Proteome of mouse embryonic stem cells after withdrawal of one of the two 2i inhibitors (rows 1–116 of 233)

Ground-state mouse E14Tg2a embryonic stem cells grown in 2i/LIF depend on two small molecules: PD0325901, which blocks MEK and so ERK signalling, and CHIR99021, which blocks GSK3 and thereby activates Wnt/β-catenin signalling. Here one inhibitor was removed, leaving cells in CHIR99021 plus LIF or PD0325901 plus LIF for 1 or 3 days, and the cells were compared with cells kept in full 2i/LIF. Whole-cell lysates were measured by label-free mass spectrometry.

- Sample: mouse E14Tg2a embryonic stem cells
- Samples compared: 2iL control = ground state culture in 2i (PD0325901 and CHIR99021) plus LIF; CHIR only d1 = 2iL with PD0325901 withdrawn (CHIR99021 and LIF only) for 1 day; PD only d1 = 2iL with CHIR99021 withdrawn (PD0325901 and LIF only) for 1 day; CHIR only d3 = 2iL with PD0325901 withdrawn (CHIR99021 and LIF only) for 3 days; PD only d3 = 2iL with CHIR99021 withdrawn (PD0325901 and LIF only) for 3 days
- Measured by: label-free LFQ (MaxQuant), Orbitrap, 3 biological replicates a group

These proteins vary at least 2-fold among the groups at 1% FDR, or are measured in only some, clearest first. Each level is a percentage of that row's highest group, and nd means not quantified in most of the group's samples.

- [Pyruvate dehydrogenase (acetyl-transferring)] kinase isozyme 1, mitochondrial (Pdk1) [Q8BFP9]	2iL control = 4, CHIR only d1 = 46, PD only d1 = 7, CHIR only d3 = 100, PD only d3 = 7
- Betaine--homocysteine S-methyltransferase 1 (Bhmt) [O35490]	2iL control = 100, CHIR only d1 = 14, PD only d1 = 94, CHIR only d3 = 6, PD only d3 = 87
- E3 ubiquitin-protein ligase RNF213 (Rnf213) [E9Q555]	2iL control = 100, CHIR only d1 = 18, PD only d1 = 68, CHIR only d3 = 9, PD only d3 = 66
- Neural cell adhesion molecule 1 (Ncam1) [P13595]	2iL control = 40, CHIR only d1 = 10, PD only d1 = 58, CHIR only d3 = 12, PD only d3 = 100
- Apoptosis facilitator Bcl-2-like protein 14 (Bcl2l14) [Q9CPT0]	2iL control = 100, CHIR only d1 = 26, PD only d1 = 75, CHIR only d3 = 13, PD only d3 = 88
- Gamma-aminobutyric acid receptor-associated protein-like 2 (Gabarapl2) [P60521]	2iL control = 100, CHIR only d1 = 26, PD only d1 = 56, CHIR only d3 = 15, PD only d3 = 34
- Tensin-3 (Tns3) [Q5SSZ5]	2iL control = 20, CHIR only d1 = 100, PD only d1 = 21, CHIR only d3 = 74, PD only d3 = 17
- DNA (cytosine-5)-methyltransferase 3-like (Dnmt3l) [Q9CWR8]	2iL control = 17, CHIR only d1 = 100, PD only d1 = 55, CHIR only d3 = 75, PD only d3 = 54
- Undifferentiated embryonic cell transcription factor 1 (Utf1) [Q6J1H4]	2iL control = 19, CHIR only d1 = 100, PD only d1 = 35, CHIR only d3 = 92, PD only d3 = 29
- DNA (cytosine-5)-methyltransferase 3A (Dnmt3a) [O88508]	2iL control = 17, CHIR only d1 = 74, PD only d1 = 38, CHIR only d3 = 100, PD only d3 = 40
- Calcium-binding and coiled-coil domain-containing protein 2 (Calcoco2) [A2A6M5]	2iL control = 100, CHIR only d1 = 11, PD only d1 = 83, CHIR only d3 = nd, PD only d3 = 31
- DNA (cytosine-5)-methyltransferase 3B (Dnmt3b) [O88509]	2iL control = 15, CHIR only d1 = 100, PD only d1 = 48, CHIR only d3 = 64, PD only d3 = 28
- Lactadherin (Mfge8) [P21956]	2iL control = 46, CHIR only d1 = 20, PD only d1 = 55, CHIR only d3 = 32, PD only d3 = 100
- Ubiquitin-conjugating enzyme E2 C (Ube2c) [Q9D1C1]	2iL control = 97, CHIR only d1 = 63, PD only d1 = 100, CHIR only d3 = 24, PD only d3 = 66
- 2'-5'-oligoadenylate synthase 1A (Oas1a) [P11928]	2iL control = 100, CHIR only d1 = 34, PD only d1 = 54, CHIR only d3 = 14, PD only d3 = 34
- Glutathione synthetase (Gss) [P51855]	2iL control = 100, CHIR only d1 = 51, PD only d1 = 67, CHIR only d3 = 25, PD only d3 = 73
- Rhophilin-2 (Rhpn2) [Q8BWR8]	2iL control = 88, CHIR only d1 = 43, PD only d1 = 100, CHIR only d3 = 18, PD only d3 = 77
- Creatine kinase B-type (Ckb) [Q04447]	2iL control = 100, CHIR only d1 = 50, PD only d1 = 82, CHIR only d3 = 27, PD only d3 = 86
- Ornithine decarboxylase (Odc1) [P00860]	2iL control = 28, CHIR only d1 = 100, PD only d1 = 81, CHIR only d3 = nd, PD only d3 = 10
- Cellular retinoic acid-binding protein 2 (Crabp2) [P22935]	2iL control = 22, CHIR only d1 = 38, PD only d1 = 100, CHIR only d3 = nd, PD only d3 = 61
- Ferritin light chain 1 (Ftl1) [P29391]	2iL control = 95, CHIR only d1 = 52, PD only d1 = 100, CHIR only d3 = 17, PD only d3 = 15
- Calponin-2 (Cnn2) [Q08093]	2iL control = 50, CHIR only d1 = 42, PD only d1 = 100, CHIR only d3 = 17, PD only d3 = 79
- Caldesmon 1 (Cald1) [Q8VCQ8]	2iL control = 85, CHIR only d1 = 55, PD only d1 = 74, CHIR only d3 = 22, PD only d3 = 100
- Retrotransposon-derived protein PEG10 (Peg10) [Q7TN75]	2iL control = 22, CHIR only d1 = 91, PD only d1 = 23, CHIR only d3 = 100, PD only d3 = 51
- Leukocyte elastase inhibitor A (Serpinb1a) [Q9D154]	2iL control = 92, CHIR only d1 = 47, PD only d1 = 100, CHIR only d3 = 21, PD only d3 = 68
- Myotubularin-related protein 12 (Mtmr12) [Q80TA6]	2iL control = 100, CHIR only d1 = 41, PD only d1 = 92, CHIR only d3 = 22, PD only d3 = 89
- Annexin A2 (Anxa2) [P07356]	2iL control = 24, CHIR only d1 = 100, PD only d1 = 50, CHIR only d3 = 87, PD only d3 = 91
- Iron-responsive element-binding protein 2 (Ireb2) [Q811J3]	2iL control = 22, CHIR only d1 = nd, PD only d1 = 27, CHIR only d3 = 100, PD only d3 = 56
- Creatine kinase U-type, mitochondrial (Ckmt1) [P30275]	2iL control = 100, CHIR only d1 = 59, PD only d1 = 71, CHIR only d3 = 20, PD only d3 = 46
- Tubulin beta-3 chain (Tubb3) [Q9ERD7]	2iL control = 100, CHIR only d1 = 50, PD only d1 = 96, CHIR only d3 = 33, PD only d3 = 94
- Ankyrin repeat domain-containing protein 10 (Ankrd10) [Q99LW0]	2iL control = 41, CHIR only d1 = 100, PD only d1 = 45, CHIR only d3 = 63, PD only d3 = 19
- Monocarboxylate transporter 4 (Slc16a3) [P57787]	2iL control = 23, CHIR only d1 = 29, PD only d1 = 37, CHIR only d3 = 100, PD only d3 = 83
- C->U-editing enzyme APOBEC-2 (Apobec2) [Q9WV35]	2iL control = 68, CHIR only d1 = 29, PD only d1 = 73, CHIR only d3 = 23, PD only d3 = 100
- Annexin A8 (Anxa8) [O35640]	2iL control = 19, CHIR only d1 = 20, PD only d1 = 47, CHIR only d3 = 14, PD only d3 = 100
- L-threonine 3-dehydrogenase, mitochondrial (Tdh) [Q8K3F7]	2iL control = 83, CHIR only d1 = 100, PD only d1 = 60, CHIR only d3 = 91, PD only d3 = 34
- Phosphoenolpyruvate carboxykinase [GTP], mitochondrial (Pck2) [Q8BH04]	2iL control = 58, CHIR only d1 = 28, PD only d1 = 41, CHIR only d3 = 80, PD only d3 = 100
- Dual specificity protein phosphatase (Dusp9) [Q7TNL7]	2iL control = 36, CHIR only d1 = 44, PD only d1 = 27, CHIR only d3 = 100, PD only d3 = 28
- Major vault protein (Mvp) [Q9EQK5]	2iL control = 61, CHIR only d1 = 62, PD only d1 = 82, CHIR only d3 = 34, PD only d3 = 100
- Myoferlin (Myof) [Q69ZN7]	2iL control = 62, CHIR only d1 = 48, PD only d1 = 77, CHIR only d3 = 31, PD only d3 = 100
- Protein WWC2 (Wwc2) [Q6NXJ0]	2iL control = 56, CHIR only d1 = 36, PD only d1 = 76, CHIR only d3 = 31, PD only d3 = 100
- Pyrroline-5-carboxylate reductase 1, mitochondrial (Pycr1) [Q922W5]	2iL control = 43, CHIR only d1 = 29, PD only d1 = 35, CHIR only d3 = 84, PD only d3 = 100
- Ubiquitin-like protein NEDD8 (Nedd8) [P29595]	2iL control = 17, CHIR only d1 = 60, PD only d1 = 100, CHIR only d3 = 49, PD only d3 = 30
- ATP-dependent 6-phosphofructokinase, liver type (Pfkl) [P12382]	2iL control = 41, CHIR only d1 = 47, PD only d1 = 42, CHIR only d3 = 100, PD only d3 = 69
- Paternally-expressed gene 3 protein (Peg3) [Q3URU2]	2iL control = 43, CHIR only d1 = 49, PD only d1 = 100, CHIR only d3 = 33, PD only d3 = 80
- Gm17386 [F6S6M1]	2iL control = 82, CHIR only d1 = 51, PD only d1 = 100, CHIR only d3 = 31, PD only d3 = 42
- Collagen alpha-1(XVIII) chain (Col18a1) [P39061]	2iL control = 31, CHIR only d1 = 47, PD only d1 = 79, CHIR only d3 = 26, PD only d3 = 100
- Ecto-NOX disulfide-thiol exchanger 1 (Enox1) [Q8BHR2]	2iL control = nd, CHIR only d1 = 100, PD only d1 = 24, CHIR only d3 = 83, PD only d3 = 30
- Carbonyl reductase [NADPH] 3 (Cbr3) [Q8K354]	2iL control = 92, CHIR only d1 = 73, PD only d1 = 100, CHIR only d3 = 42, PD only d3 = 66
- Podocalyxin (Podxl) [Q9R0M4]	2iL control = 19, CHIR only d1 = 43, PD only d1 = 40, CHIR only d3 = 37, PD only d3 = 100
- Prolyl 4-hydroxylase subunit alpha-1 (P4ha1) [Q60715]	2iL control = 61, CHIR only d1 = 30, PD only d1 = 58, CHIR only d3 = 62, PD only d3 = 100
- Integrin alpha-V (Itgav) [P43406]	2iL control = 65, CHIR only d1 = 34, PD only d1 = 67, CHIR only d3 = 33, PD only d3 = 100
- Medium-chain acyl-CoA ligase ACSF2, mitochondrial (Acsf2) [Q8VCW8]	2iL control = 63, CHIR only d1 = 38, PD only d1 = 56, CHIR only d3 = 43, PD only d3 = 100
- Solute carrier family 2, facilitated glucose transporter member 1 (Slc2a1) [P17809]	2iL control = 54, CHIR only d1 = 38, PD only d1 = 45, CHIR only d3 = 88, PD only d3 = 100
- Beta-1,4-N-acetylgalactosaminyltransferase 3 (B4galnt3) [Q6L8S8]	2iL control = 41, CHIR only d1 = 44, PD only d1 = 100, CHIR only d3 = 23, PD only d3 = 74
- Growth factor receptor-bound protein 7 (Grb7) [Q03160]	2iL control = 37, CHIR only d1 = 82, PD only d1 = 45, CHIR only d3 = 100, PD only d3 = 43
- 3-ketoacyl-CoA thiolase, mitochondrial (Acaa2) [Q8BWT1]	2iL control = 80, CHIR only d1 = 63, PD only d1 = 82, CHIR only d3 = 39, PD only d3 = 100
- GTPase KRas (Kras) [P32883]	2iL control = 73, CHIR only d1 = 41, PD only d1 = 85, CHIR only d3 = 41, PD only d3 = 100
- Testin (Tes) [P47226]	2iL control = 100, CHIR only d1 = 55, PD only d1 = 43, CHIR only d3 = 32, PD only d3 = 48
- Left-right determination factor 2 (Lefty2) [P57785]	2iL control = 79, CHIR only d1 = 28, PD only d1 = 38, CHIR only d3 = 48, PD only d3 = 100
- Tropomyosin 1, alpha (Tpm1) [E9Q450]	2iL control = 46, CHIR only d1 = 34, PD only d1 = 60, CHIR only d3 = 35, PD only d3 = 100
- Ensconsin (Map7) [O88735]	2iL control = 100, CHIR only d1 = 36, PD only d1 = 64, CHIR only d3 = 30, PD only d3 = 84
- Basal cell adhesion molecule (Bcam) [Q9R069]	2iL control = 66, CHIR only d1 = 63, PD only d1 = 100, CHIR only d3 = 28, PD only d3 = 58
- Equilibrative nucleoside transporter 1 (Slc29a1) [Q9JIM1]	2iL control = 34, CHIR only d1 = 92, PD only d1 = 28, CHIR only d3 = 100, PD only d3 = 20
- Dimethylglycine dehydrogenase, mitochondrial (Dmgdh) [Q9DBT9]	2iL control = 100, CHIR only d1 = 24, PD only d1 = 42, CHIR only d3 = nd, PD only d3 = 43
- Apolipoprotein E (Apoe) [P08226]	2iL control = 32, CHIR only d1 = 64, PD only d1 = 41, CHIR only d3 = 100, PD only d3 = 39
- Mast/stem cell growth factor receptor Kit (Kit) [P05532]	2iL control = 100, CHIR only d1 = 31, PD only d1 = 42, CHIR only d3 = 26, PD only d3 = 27
- Filamin-binding LIM protein 1 (Fblim1) [Q71FD7]	2iL control = 65, CHIR only d1 = 100, PD only d1 = 66, CHIR only d3 = 51, PD only d3 = 35
- Zinc finger protein 516 (Znf516) [Q7TSH3]	2iL control = 54, CHIR only d1 = 32, PD only d1 = 79, CHIR only d3 = 83, PD only d3 = 100
- Dihydropyrimidinase-related protein 1 (Crmp1) [Q6P1J1]	2iL control = 41, CHIR only d1 = 79, PD only d1 = 75, CHIR only d3 = 100, PD only d3 = 80
- Metallothionein-2 (Mt2) [P02798]	2iL control = 89, CHIR only d1 = 53, PD only d1 = 100, CHIR only d3 = 23, PD only d3 = 73
- Pyrroline-5-carboxylate reductase 2 (Pycr2) [Q922Q4]	2iL control = 49, CHIR only d1 = 54, PD only d1 = 42, CHIR only d3 = 100, PD only d3 = 72
- Plastin-3 (Pls3) [Q99K51]	2iL control = 86, CHIR only d1 = 55, PD only d1 = 95, CHIR only d3 = 38, PD only d3 = 100
- Annexin A5 (Anxa5) [P48036]	2iL control = 33, CHIR only d1 = 67, PD only d1 = 41, CHIR only d3 = 100, PD only d3 = 58
- Vesicle-fusing ATPase (Nsf) [P46460]	2iL control = 66, CHIR only d1 = 43, PD only d1 = 74, CHIR only d3 = 36, PD only d3 = 100
- Delta-1-pyrroline-5-carboxylate synthase (Aldh18a1) [Q9Z110]	2iL control = 62, CHIR only d1 = 45, PD only d1 = 43, CHIR only d3 = 100, PD only d3 = 78
- LINE-1 type transposase domain-containing protein 1 (L1td1) [Q587J6]	2iL control = 46, CHIR only d1 = 100, PD only d1 = 59, CHIR only d3 = 89, PD only d3 = 54
- NADPH-dependent 3-demethoxyubiquinone 3-hydroxylase, mitochondrial (Coq7) [P97478]	2iL control = 100, CHIR only d1 = nd, PD only d1 = 68, CHIR only d3 = 22, PD only d3 = 21
- Ribosomal oxygenase 2 (Riox2) [Q8CD15]	2iL control = 48, CHIR only d1 = 71, PD only d1 = 43, CHIR only d3 = 100, PD only d3 = 49
- KH domain-containing protein 3 (Khdc3) [Q9CWU5]	2iL control = 73, CHIR only d1 = 62, PD only d1 = 100, CHIR only d3 = 34, PD only d3 = 65
- Neprilysin (Mme) [Q61391]	2iL control = 84, CHIR only d1 = 28, PD only d1 = 87, CHIR only d3 = nd, PD only d3 = 100
- Protein lin-28 homolog A (Lin28a) [Q8K3Y3]	2iL control = 41, CHIR only d1 = 100, PD only d1 = 56, CHIR only d3 = 87, PD only d3 = 50
- Hexokinase-1 (Hk1) [P17710]	2iL control = 94, CHIR only d1 = 54, PD only d1 = 97, CHIR only d3 = 42, PD only d3 = 100
- Glutathione hydrolase 1 proenzyme (Ggt1) [Q60928]	2iL control = 100, CHIR only d1 = 51, PD only d1 = 45, CHIR only d3 = 97, PD only d3 = 28
- Thymidine kinase, cytosolic (Tk1) [P04184]	2iL control = 100, CHIR only d1 = 75, PD only d1 = 67, CHIR only d3 = 41, PD only d3 = 39
- Dipeptidyl peptidase 4 (Dpp4) [P28843]	2iL control = 48, CHIR only d1 = 39, PD only d1 = nd, CHIR only d3 = 100, PD only d3 = 27
- Band 4.1-like protein 1 (Epb41l1) [Q9Z2H5]	2iL control = 63, CHIR only d1 = 33, PD only d1 = 71, CHIR only d3 = 37, PD only d3 = 100
- Purine nucleoside phosphorylase (Pnp) [P23492]	2iL control = 43, CHIR only d1 = 95, PD only d1 = 56, CHIR only d3 = 100, PD only d3 = 55
- Krueppel-like factor 5 (Klf5) [Q9Z0Z7]	2iL control = 36, CHIR only d1 = 58, PD only d1 = 34, CHIR only d3 = 100, PD only d3 = 31
- D-beta-hydroxybutyrate dehydrogenase, mitochondrial (Bdh1) [Q80XN0]	2iL control = 100, CHIR only d1 = 73, PD only d1 = 49, CHIR only d3 = 94, PD only d3 = 45
- Programmed cell death protein 4 (Pdcd4) [Q61823]	2iL control = 50, CHIR only d1 = 36, PD only d1 = 42, CHIR only d3 = 51, PD only d3 = 100
- Lysosome membrane protein 2 (Scarb2) [O35114]	2iL control = 23, CHIR only d1 = 26, PD only d1 = 47, CHIR only d3 = nd, PD only d3 = 100
- Glutathione S-transferase P 2 (Gstp2) [P46425]	2iL control = 100, CHIR only d1 = 76, PD only d1 = 86, CHIR only d3 = 46, PD only d3 = 36
- Septin-8 (Septin8) [Q8CHH9]	2iL control = 58, CHIR only d1 = 32, PD only d1 = 75, CHIR only d3 = 34, PD only d3 = 100
- Keratin, type II cytoskeletal 8 (Krt8) [P11679]	2iL control = nd, CHIR only d1 = 31, PD only d1 = 46, CHIR only d3 = 29, PD only d3 = 100
- Adenylate kinase isoenzyme 1 (Ak1) [Q9R0Y5]	2iL control = 89, CHIR only d1 = 71, PD only d1 = 100, CHIR only d3 = 40, PD only d3 = 95
- Retinol dehydrogenase 11 (Rdh11) [Q9QYF1]	2iL control = 42, CHIR only d1 = 55, PD only d1 = 55, CHIR only d3 = 100, PD only d3 = 82
- Osteoclast-stimulating factor 1 (Ostf1) [Q62422]	2iL control = 88, CHIR only d1 = 57, PD only d1 = 84, CHIR only d3 = 40, PD only d3 = 100
- Aurora kinase C (Aurkc) [O88445]	2iL control = 100, CHIR only d1 = 32, PD only d1 = 56, CHIR only d3 = 50, PD only d3 = 46
- Carbonic anhydrase 2 (Ca2) [P00920]	2iL control = 36, CHIR only d1 = 71, PD only d1 = 70, CHIR only d3 = 56, PD only d3 = 100
- Tetratricopeptide repeat protein 39B (Ttc39b) [Q8BYY4]	2iL control = 100, CHIR only d1 = 38, PD only d1 = 66, CHIR only d3 = 35, PD only d3 = 62
- H-2 class I histocompatibility antigen, K-B alpha chain (H2-K1/H2-D1) [P01901]	2iL control = 62, CHIR only d1 = 62, PD only d1 = 32, CHIR only d3 = 100, PD only d3 = 68
- Bifunctional epoxide hydrolase 2 (Ephx2) [P34914]	2iL control = 39, CHIR only d1 = 97, PD only d1 = 48, CHIR only d3 = 100, PD only d3 = 51
- Rab GDP dissociation inhibitor alpha (Gdi1) [P50396]	2iL control = 83, CHIR only d1 = 44, PD only d1 = 73, CHIR only d3 = 59, PD only d3 = 100
- Proline dehydrogenase 1, mitochondrial (Prodh) [Q9WU79]	2iL control = 45, CHIR only d1 = 65, PD only d1 = 36, CHIR only d3 = 100, PD only d3 = 42
- D-3-phosphoglycerate dehydrogenase (Phgdh) [Q61753]	2iL control = 60, CHIR only d1 = 62, PD only d1 = 45, CHIR only d3 = 100, PD only d3 = 67
- UDP-N-acetylglucosamine transferase subunit ALG13 (Alg13) [Q9D8C3]	2iL control = 100, CHIR only d1 = 74, PD only d1 = 100, CHIR only d3 = 43, PD only d3 = 85
- Adenosine kinase (Adk) [P55264]	2iL control = 47, CHIR only d1 = 66, PD only d1 = 42, CHIR only d3 = 100, PD only d3 = 42
- WD repeat-containing protein 1 (Wdr1) [O88342]	2iL control = 76, CHIR only d1 = 72, PD only d1 = 100, CHIR only d3 = 48, PD only d3 = 86
- Rho guanine nucleotide exchange factor 18 (Arhgef18) [Q6P9R4]	2iL control = 76, CHIR only d1 = 52, PD only d1 = 100, CHIR only d3 = 40, PD only d3 = 94
- WD repeat-containing protein 62 (Wdr62) [Q3U3T8]	2iL control = 100, CHIR only d1 = 69, PD only d1 = 64, CHIR only d3 = 39, PD only d3 = 46
- NFATC2-interacting protein (Nfatc2ip) [O09130]	2iL control = 100, CHIR only d1 = 50, PD only d1 = 49, CHIR only d3 = 43, PD only d3 = 77
- Cyclin-dependent kinases regulatory subunit 1 (Cks1b) [P61025]	2iL control = 41, CHIR only d1 = 71, PD only d1 = 100, CHIR only d3 = 32, PD only d3 = 50
- Aldose reductase-related protein 2 (Akr1b8) [P45377]	2iL control = 38, CHIR only d1 = 100, PD only d1 = 57, CHIR only d3 = 56, PD only d3 = 35
- Cell division cycle-associated protein 2 (Cdca2) [Q14B71]	2iL control = 62, CHIR only d1 = 100, PD only d1 = 100, CHIR only d3 = 37, PD only d3 = 65
- Glutamine synthetase (Glul) [P15105]	2iL control = 41, CHIR only d1 = 100, PD only d1 = 49, CHIR only d3 = 97, PD only d3 = 39
- Septin-1 (Septin1) [P42209]	2iL control = 60, CHIR only d1 = 100, PD only d1 = 66, CHIR only d3 = 67, PD only d3 = 41

Dnmt3a, Dnmt3b, Dnmt3l and Utf1 rise most when the MEK inhibitor is withdrawn, in line with ERK signalling driving de novo methyltransferase expression as cells leave the ground state. Bhmt, a marker of the 2i state, falls sharply without PD0325901 but stays high when only CHIR99021 is removed. These short withdrawals capture early responses to each pathway rather than a stable new cell state.